Free amino acids and biogenic amines in mouse liver from the first day after birth to young adulthood

Whole livers were taken from C57BL/6J mice raised under specific pathogen-free conditions at 1, 7, 14, 21, 28 and 56 days after birth, and a targeted kit measured amino acids and biogenic amines in tissue extracts. The pups suckled until weaning at day 21, so the early time points reflect a milk diet and the later ones solid chow. Over this period the mouse liver changes from a largely blood-forming organ into the main organ of metabolic regulation, and the gut is being colonised by bacteria.

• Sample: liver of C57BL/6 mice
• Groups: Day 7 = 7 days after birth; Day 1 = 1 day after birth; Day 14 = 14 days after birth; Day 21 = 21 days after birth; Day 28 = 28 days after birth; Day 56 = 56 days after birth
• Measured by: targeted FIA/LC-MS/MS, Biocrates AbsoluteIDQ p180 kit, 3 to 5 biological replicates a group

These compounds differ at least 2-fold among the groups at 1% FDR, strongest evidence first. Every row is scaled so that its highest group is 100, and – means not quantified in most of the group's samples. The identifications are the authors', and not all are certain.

• Citrulline | Day 7 = 19, Day 1 = 100, Day 14 = 9, Day 21 = 3, Day 28 = 1, Day 56 = <1
• trans-4-Hydroxyproline | Day 7 = 28, Day 1 = 100, Day 14 = 13, Day 21 = 6, Day 28 = 4, Day 56 = 2
• Aspartic acid | Day 7 = 51, Day 1 = 100, Day 14 = 25, Day 21 = 12, Day 28 = 9, Day 56 = 7
• Glycine | Day 7 = 31, Day 1 = 100, Day 14 = 15, Day 21 = 7, Day 28 = 6, Day 56 = 5
• Glutamine | Day 7 = 25, Day 1 = 100, Day 14 = 9, Day 21 = 1, Day 28 = 6, Day 56 = 9
• Spermidine | Day 7 = 33, Day 1 = 100, Day 14 = 21, Day 21 = 5, Day 28 = 7, Day 56 = 6
• Tryptophan | Day 7 = 33, Day 1 = 100, Day 14 = 21, Day 21 = 15, Day 28 = 10, Day 56 = 9
• Taurine | Day 7 = 34, Day 1 = 100, Day 14 = 20, Day 21 = 13, Day 28 = 10, Day 56 = 12
• Ornithine | Day 7 = 50, Day 1 = 100, Day 14 = 31, Day 21 = 14, Day 28 = 13, Day 56 = 12
• Proline | Day 7 = 41, Day 1 = 100, Day 14 = 30, Day 21 = 11, Day 28 = 9, Day 56 = 8
• 2-Aminoadipic acid | Day 7 = 9, Day 1 = 100, Day 14 = 5, Day 21 = 4, Day 28 = 3, Day 56 = 4
• Lysine | Day 7 = 31, Day 1 = 100, Day 14 = 19, Day 21 = 9, Day 28 = 8, Day 56 = 9
• Histidine | Day 7 = 52, Day 1 = 100, Day 14 = 27, Day 21 = 15, Day 28 = 12, Day 56 = 10
• Isoleucine | Day 7 = 48, Day 1 = 100, Day 14 = 34, Day 21 = 15, Day 28 = 14, Day 56 = 14
• Valine | Day 7 = 51, Day 1 = 100, Day 14 = 34, Day 21 = 16, Day 28 = 15, Day 56 = 13
• Tyrosine | Day 7 = 37, Day 1 = 100, Day 14 = 31, Day 21 = 16, Day 28 = 16, Day 56 = 12
• Methionine sulfoxide | Day 7 = 43, Day 1 = 100, Day 14 = 30, Day 21 = 17, Day 28 = 8, Day 56 = 9
• Glutamic acid | Day 7 = 48, Day 1 = 100, Day 14 = 28, Day 21 = 16, Day 28 = 18, Day 56 = 9
• Serine | Day 7 = 64, Day 1 = 100, Day 14 = 30, Day 21 = 16, Day 28 = 14, Day 56 = 11
• ADMA | Day 7 = 49, Day 1 = 100, Day 14 = 28, Day 21 = 13, Day 28 = 9, Day 56 = 8
• Threonine | Day 7 = 50, Day 1 = 100, Day 14 = 28, Day 21 = 13, Day 28 = 13, Day 56 = 12
• Leucine | Day 7 = 41, Day 1 = 100, Day 14 = 36, Day 21 = 20, Day 28 = 16, Day 56 = 16
• Methionine | Day 7 = 53, Day 1 = 100, Day 14 = 36, Day 21 = 17, Day 28 = 16, Day 56 = 12
• Alanine | Day 7 = 80, Day 1 = 100, Day 14 = 52, Day 21 = 34, Day 28 = 29, Day 56 = 27
• Asparagine | Day 7 = 69, Day 1 = 100, Day 14 = 52, Day 21 = 53, Day 28 = 35, Day 56 = 32

All of the varying compounds are highest at day 1 and fall steeply through the suckling period, levelling off after weaning. Citrulline, 2-aminoadipic acid and glutamine show the sharpest declines, while alanine and asparagine fall least. Because nearly every compound follows the same trajectory, part of the pattern may reflect broad changes in liver composition in the newborn, such as the large blood-forming cell population, rather than separate control of each pathway.